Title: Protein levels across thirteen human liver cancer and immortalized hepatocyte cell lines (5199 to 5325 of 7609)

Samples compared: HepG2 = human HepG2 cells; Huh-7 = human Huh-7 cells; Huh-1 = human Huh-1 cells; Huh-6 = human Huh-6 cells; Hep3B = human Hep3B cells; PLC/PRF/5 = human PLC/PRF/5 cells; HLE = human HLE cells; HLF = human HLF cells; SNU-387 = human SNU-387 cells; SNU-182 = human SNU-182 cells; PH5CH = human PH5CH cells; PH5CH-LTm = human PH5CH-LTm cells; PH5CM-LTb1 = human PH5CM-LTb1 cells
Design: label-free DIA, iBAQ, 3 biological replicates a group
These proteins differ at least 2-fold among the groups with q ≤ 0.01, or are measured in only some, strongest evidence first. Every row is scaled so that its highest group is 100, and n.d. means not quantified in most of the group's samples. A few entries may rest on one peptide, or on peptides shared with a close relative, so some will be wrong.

Gene name,Description,HepG2,Huh-7,Huh-1,Huh-6,Hep3B,PLC/PRF/5,HLE,HLF,SNU-387,SNU-182,PH5CH,PH5CH-LTm,PH5CM-LTb1
RPIA,Ribose-5-phosphate isomerase,100,35,54,59,41,36,38,34,48,32,70,33,57
LSM14B,Protein LSM14 homolog B,62,63,42,100,64,40,82,77,52,60,84,77,77
UBAP2L,Ubiquitin-associated protein 2-like,45,76,87,65,78,51,74,70,64,96,78,100,97
AGMO,Alkylglycerol monooxygenase,n.d.,35,60,n.d.,100,16,n.d.,n.d.,n.d.,n.d.,n.d.,n.d.,n.d.
DGKA,Diacylglycerol kinase alpha,48,48,27,55,37,100,68,83,29,48,76,50,96
HECTD4,Probable E3 ubiquitin-protein ligase HECTD4,71,100,30,15,54,73,66,66,38,87,53,4,n.d.
PPP6C,Serine/threonine-protein phosphatase 6 catalytic subunit,39,78,55,53,100,64,58,54,78,52,68,68,76
PPP1R12A,Protein phosphatase 1 regulatory subunit 12A,44,78,71,52,48,46,72,70,99,100,75,89,94
DNAJC11,DnaJ homolog subfamily C member 11,83,54,97,87,43,60,47,48,44,100,41,46,49
ZFYVE1,Zinc finger FYVE domain-containing protein 1,34,32,29,14,38,63,61,65,94,82,100,83,77
FOXJ3,Forkhead box protein J3,57,35,30,66,68,9,30,45,99,60,85,90,100
CACUL1,CDK2-associated and cullin domain-containing protein 1,47,40,76,42,21,57,67,65,32,69,100,62,68
SART1,U4/U6.U5 tri-snRNP-associated protein 1,61,55,70,50,86,45,73,70,60,46,88,93,100
PHKA1,"Phosphorylase b kinase regulatory subunit alpha, skeletal muscle isoform",53,n.d.,24,50,8,44,62,39,48,100,11,48,16
RFXANK,DNA-binding protein RFXANK,40,77,27,11,94,100,37,35,14,48,56,37,40
PRPSAP1,Phosphoribosyl pyrophosphate synthase-associated protein 1,65,38,47,28,46,48,100,55,66,85,34,30,37
IMP3,U3 small nucleolar ribonucleoprotein protein IMP3,100,45,67,53,55,63,64,62,29,45,35,39,55
SPECC1,Cytospin-B,9,17,80,51,45,24,62,29,100,97,64,51,68
PQBP1,Polyglutamine-binding protein 1,50,86,64,57,63,62,100,95,71,35,82,83,80
OSMR,Oncostatin-M-specific receptor subunit beta,6,n.d.,n.d.,n.d.,n.d.,n.d.,n.d.,n.d.,100,n.d.,n.d.,n.d.,22
TOMM40,Mitochondrial import receptor subunit TOM40 homolog,86,68,100,58,83,94,68,70,43,66,47,40,40
ZNF169,Zinc finger protein 169,12,30,19,38,n.d.,27,32,49,100,41,42,35,36
MACIR,Macrophage immunometabolism regulator,6,n.d.,49,n.d.,n.d.,n.d.,28,25,25,33,n.d.,100,70
ARHGAP31,Rho GTPase-activating protein 31,n.d.,n.d.,n.d.,n.d.,n.d.,n.d.,17,16,100,64,54,40,49
CEPT1,Choline/ethanolaminephosphotransferase 1,48,41,63,66,54,42,37,17,100,35,28,38,41
VPS52,Vacuolar protein sorting-associated protein 52 homolog,70,66,92,43,100,92,53,55,71,63,56,42,38
MMADHC,Cobalamin trafficking protein CblD,30,100,21,62,45,79,48,45,90,44,77,59,70
CERS5,Ceramide synthase 5,100,60,28,97,26,84,90,87,61,96,51,27,27
DHPS,Deoxyhypusine synthase,42,84,64,38,88,58,79,61,44,62,84,96,100
CERS2,Ceramide synthase 2,43,77,100,83,73,65,39,70,41,45,34,24,20
ATL2,Atlastin-2,77,69,74,66,40,100,41,45,64,67,39,51,42
DALRD3,DALR anticodon-binding domain-containing protein 3,57,29,36,95,51,42,100,94,17,39,48,n.d.,n.d.
MED22,Mediator of RNA polymerase II transcription subunit 22,17,53,21,33,72,9,54,23,18,29,100,24,17
CHCHD7,Coiled-coil-helix-coiled-coil-helix domain-containing protein 7,100,26,31,85,23,58,44,26,15,89,55,94,48
TATDN3,Deoxyribonuclease TATDN3,21,40,38,48,n.d.,61,77,100,25,86,36,12,20
PAOX,Peroxisomal N(1)-acetyl-spermine/spermidine oxidase,n.d.,43,100,n.d.,n.d.,37,18,42,80,30,25,n.d.,n.d.
ARRDC1,Arrestin domain-containing protein 1,57,66,50,30,100,65,13,24,87,38,37,49,70
MTR,Methionine synthase,44,67,48,88,82,35,70,73,75,100,81,91,76
PMF1,Polyamine-modulated factor 1,23,41,41,37,70,19,39,35,72,19,100,81,91
XPR1,Solute carrier family 53 member 1,33,39,8,96,72,86,43,59,n.d.,100,35,51,41
JMJD4,2-oxoglutarate and iron-dependent oxygenase JMJD4,11,41,85,81,51,97,71,100,n.d.,14,n.d.,n.d.,n.d.
PHF23,PHD finger protein 23,79,61,100,50,92,67,51,55,40,28,85,77,69
CBX1,Chromobox protein homolog 1,46,98,40,51,100,24,53,42,64,49,73,68,64
NANP,N-acylneuraminate-9-phosphatase,100,28,31,55,34,32,49,52,20,25,37,10,14
STING1,Stimulator of interferon genes protein,n.d.,n.d.,5,n.d.,n.d.,n.d.,n.d.,12,28,100,19,9,36
PCSK5,Proprotein convertase subtilisin/kexin type 5,8,n.d.,47,100,n.d.,n.d.,n.d.,n.d.,n.d.,n.d.,n.d.,n.d.,n.d.
KCTD6,BTB/POZ domain-containing protein KCTD6,n.d.,7,n.d.,17,n.d.,100,10,n.d.,n.d.,9,n.d.,n.d.,n.d.
COA7,Cytochrome c oxidase assembly factor 7,53,27,39,38,52,37,100,57,46,30,61,95,97
ATAT1,Alpha-tubulin N-acetyltransferase 1,15,12,9,9,31,17,19,11,16,15,50,100,37
ORMDL2,ORM1-like protein 2,31,97,100,99,58,53,97,68,60,41,51,40,48
FASTKD1,"FAST kinase domain-containing protein 1, mitochondrial",100,10,96,89,37,31,13,52,31,73,49,15,50
RLIM,E3 ubiquitin-protein ligase RLIM,25,n.d.,39,36,7,34,42,29,37,42,67,94,100
STARD7,"StAR-related lipid transfer protein 7, mitochondrial",79,92,73,64,81,62,42,32,50,61,84,100,95
C19orf12,Protein C19orf12,53,30,65,n.d.,70,52,51,87,100,72,13,15,n.d.
FERMT2,Fermitin family homolog 2,34,67,46,42,46,39,52,84,79,100,64,39,42
PSME3,Proteasome activator complex subunit 3,70,62,92,100,72,55,77,78,45,49,70,91,90
NCAPG2,Condensin-2 complex subunit G2,39,55,79,100,92,51,94,98,67,18,83,75,98
CYFIP1,Cytoplasmic FMR1-interacting protein 1,56,57,64,55,52,59,70,74,100,40,59,58,57
MRPL28,Large ribosomal subunit protein bL28m,100,48,94,66,41,50,50,55,32,46,43,27,22
PSD3,PH and SEC7 domain-containing protein 3,7,21,n.d.,n.d.,39,n.d.,71,37,100,n.d.,n.d.,n.d.,n.d.
MOCOS,Molybdenum cofactor sulfurase,100,17,91,20,22,78,4,40,69,n.d.,16,15,13
PCIF1,mRNA (2'-O-methyladenosine-N(6)-)-methyltransferase,100,67,41,38,51,37,65,81,50,49,49,44,33
GNAS,Guanine nucleotide-binding protein G(s) subunit alpha isoforms short,45,100,44,45,67,52,48,51,54,40,73,56,52
PPIP5K2,Inositol hexakisphosphate and diphosphoinositol-pentakisphosphate kinase 2,43,84,95,34,79,56,79,59,84,100,49,68,66
MIGA1,Mitoguardin 1,26,23,66,n.d.,13,100,42,54,42,25,n.d.,n.d.,n.d.
INTS11,Integrator complex subunit 11,79,73,41,59,96,54,68,63,45,37,73,87,100
HERC2,E3 ubiquitin-protein ligase HERC2,24,36,62,47,43,100,71,63,29,54,90,55,56
SLC35A1,CMP-sialic acid transporter,41,51,30,n.d.,35,100,n.d.,9,58,10,n.d.,43,32
POLR2M,DNA-directed RNA polymerase II subunit GRINL1A,51,59,32,62,100,34,30,21,64,98,64,98,83
C1orf226,Uncharacterized protein C1orf226,97,15,n.d.,100,37,59,n.d.,n.d.,44,n.d.,n.d.,n.d.,n.d.
CHD1L,Chromodomain-helicase-DNA-binding protein 1-like,92,64,86,100,81,76,52,77,40,46,35,26,28
RAB1A,Ras-related protein Rab-1A,63,70,41,73,45,100,39,49,58,58,28,38,41
ATAD3C,ATPase family AAA domain-containing protein 3C,19,29,10,12,32,21,14,n.d.,100,33,10,49,46
ETV6,Transcription factor ETV6,20,13,n.d.,16,43,20,13,13,100,33,67,48,31
TVP23B,Golgi apparatus membrane protein TVP23 homolog B,52,42,40,9,14,88,50,47,n.d.,100,n.d.,n.d.,n.d.
MINDY1,Ubiquitin carboxyl-terminal hydrolase MINDY-1,26,n.d.,100,10,51,38,n.d.,46,24,n.d.,n.d.,n.d.,n.d.
ELOC,Elongin-C,29,42,32,32,44,48,79,49,69,53,76,100,94
HVCN1,Voltage-gated hydrogen channel 1,n.d.,15,n.d.,100,n.d.,n.d.,n.d.,n.d.,n.d.,n.d.,n.d.,12,12
CCDC47,PAT complex subunit CCDC47,75,75,69,48,52,100,60,59,66,44,44,39,41
SNX17,Sorting nexin-17,47,48,49,63,35,44,99,100,73,78,67,65,75
MTMR6,"Phosphatidylinositol-3,5-bisphosphate 3-phosphatase MTMR6",27,40,33,38,44,51,50,44,100,55,46,65,64
THTPA,Thiamine-triphosphatase,18,25,73,n.d.,41,26,100,89,78,11,78,5,n.d.
PTTG1IP,Pituitary tumor-transforming gene 1 protein-interacting protein,20,43,7,74,30,28,100,30,28,37,22,9,8
TRIM38,E3 ubiquitin-protein ligase TRIM38,30,29,16,n.d.,7,n.d.,26,31,100,44,27,55,33
RPL18,Large ribosomal subunit protein eL18,86,54,78,91,60,100,61,88,33,75,61,90,89
SPIN1,Spindlin-1,43,51,48,69,100,28,44,52,88,59,86,78,70
PCDHB2,Protocadherin beta-2,22,97,n.d.,n.d.,54,n.d.,100,82,n.d.,n.d.,n.d.,n.d.,n.d.
NEK1,Serine/threonine-protein kinase Nek1,29,42,47,23,28,32,73,89,100,16,54,75,75
IWS1,Protein IWS1 homolog,80,76,45,100,91,52,48,56,39,65,82,73,75
COPS8,COP9 signalosome complex subunit 8,50,61,44,43,61,40,81,69,83,93,84,96,100
EFHD1,EF-hand domain-containing protein D1,n.d.,15,n.d.,43,12,n.d.,n.d.,n.d.,n.d.,24,100,n.d.,5
TPRKB,EKC/KEOPS complex subunit TPRKB,60,33,100,73,40,57,86,83,36,80,54,44,46
GTF2E2,Transcription initiation factor IIE subunit beta,100,97,64,77,80,82,58,56,41,42,74,55,59
CENPF,Centromere protein F,15,90,60,65,100,25,78,98,42,39,73,77,72
TMEM169,Transmembrane protein 169,43,26,59,46,73,56,35,25,35,26,71,100,74
MCAT,"Malonyl-CoA-acyl carrier protein transacylase, mitochondrial",100,25,47,58,41,31,51,46,27,24,48,39,32
PSMD5,26S proteasome non-ATPase regulatory subunit 5,55,97,100,45,89,76,66,61,92,80,59,74,71
PVR,Poliovirus receptor,28,100,39,28,61,29,74,40,82,52,77,67,81
DAXX,Death domain-associated protein 6,76,46,53,56,100,79,88,93,46,36,92,83,54
SMPDL3A,Cyclic GMP-AMP phosphodiesterase SMPDL3A,60,100,n.d.,82,18,79,n.d.,n.d.,n.d.,n.d.,n.d.,n.d.,n.d.
RB1CC1,RB1-inducible coiled-coil protein 1,23,27,34,50,32,29,36,36,37,70,66,87,100
LARP1,La-related protein 1,53,64,78,74,44,46,100,86,60,79,59,78,81
SF3B2,Splicing factor 3B subunit 2,49,48,46,40,100,38,77,56,44,38,60,64,58
VAMP5,Vesicle-associated membrane protein 5,15,48,25,12,48,40,n.d.,n.d.,100,n.d.,64,51,42
ARHGEF12,Rho guanine nucleotide exchange factor 12,62,64,54,28,59,100,77,71,72,44,41,26,23
MPV17L2,Mpv17-like protein 2,26,42,22,25,83,45,30,24,35,38,52,68,100
CTU2,Cytoplasmic tRNA 2-thiolation protein 2,55,81,100,70,46,29,81,90,53,28,64,82,78
PPT1,Palmitoyl-protein thioesterase 1,71,37,54,100,45,68,34,46,49,56,34,47,52
TAOK1,Serine/threonine-protein kinase TAO1,41,40,64,38,44,65,81,100,68,54,67,73,70
PTPN21,Tyrosine-protein phosphatase non-receptor type 21,n.d.,20,n.d.,100,n.d.,20,n.d.,3,n.d.,47,11,n.d.,n.d.
SARAF,Store-operated calcium entry-associated regulatory factor,40,100,24,14,18,100,59,25,50,32,16,n.d.,n.d.
LRWD1,Leucine-rich repeat and WD repeat-containing protein 1,68,94,71,72,72,83,100,92,55,67,71,45,39
MED10,Mediator of RNA polymerase II transcription subunit 10,13,39,28,22,30,10,52,37,56,42,69,100,54
USP47,Ubiquitin carboxyl-terminal hydrolase 47,57,46,56,50,65,36,96,100,49,97,52,49,45
PPM1G,Protein phosphatase 1G,79,50,55,100,50,64,92,95,46,56,69,90,87
CXCL16,C-X-C motif chemokine 16,31,30,52,n.d.,43,100,n.d.,n.d.,n.d.,n.d.,n.d.,n.d.,n.d.
PPM1L,Protein phosphatase 1L,14,79,40,n.d.,56,49,n.d.,n.d.,n.d.,100,16,n.d.,n.d.
BLTP3A,Bridge-like lipid transfer protein family member 3A,64,57,33,47,100,32,71,28,8,39,88,14,27
PABPC4,Polyadenylate-binding protein 4,46,60,81,100,54,31,45,48,62,62,40,45,45
APH1A,Gamma-secretase subunit APH-1A,42,32,41,59,47,100,57,68,43,40,37,n.d.,26
CCHCR1,Coiled-coil alpha-helical rod protein 1,52,13,28,19,22,19,38,44,32,n.d.,67,87,100
GATAD1,GATA zinc finger domain-containing protein 1,12,12,20,24,17,17,30,42,28,43,24,100,58
LARS1,"Leucine--tRNA ligase, cytoplasmic",55,42,84,59,44,68,83,73,77,100,58,68,73
NHS,Actin remodeling regulator NHS,14,27,8,68,22,n.d.,100,63,53,62,41,20,n.d.
CHD2,Chromodomain-helicase-DNA-binding protein 2,100,70,45,43,91,46,31,30,39,62,47,30,41
KRTCAP2,Dolichyl-diphosphooligosaccharide--protein glycosyltransferase subunit KCP2,65,55,47,56,71,100,20,34,52,32,29,22,27
CLPTM1L,Lipid scramblase CLPTM1L,47,43,38,31,47,65,24,56,30,100,32,18,19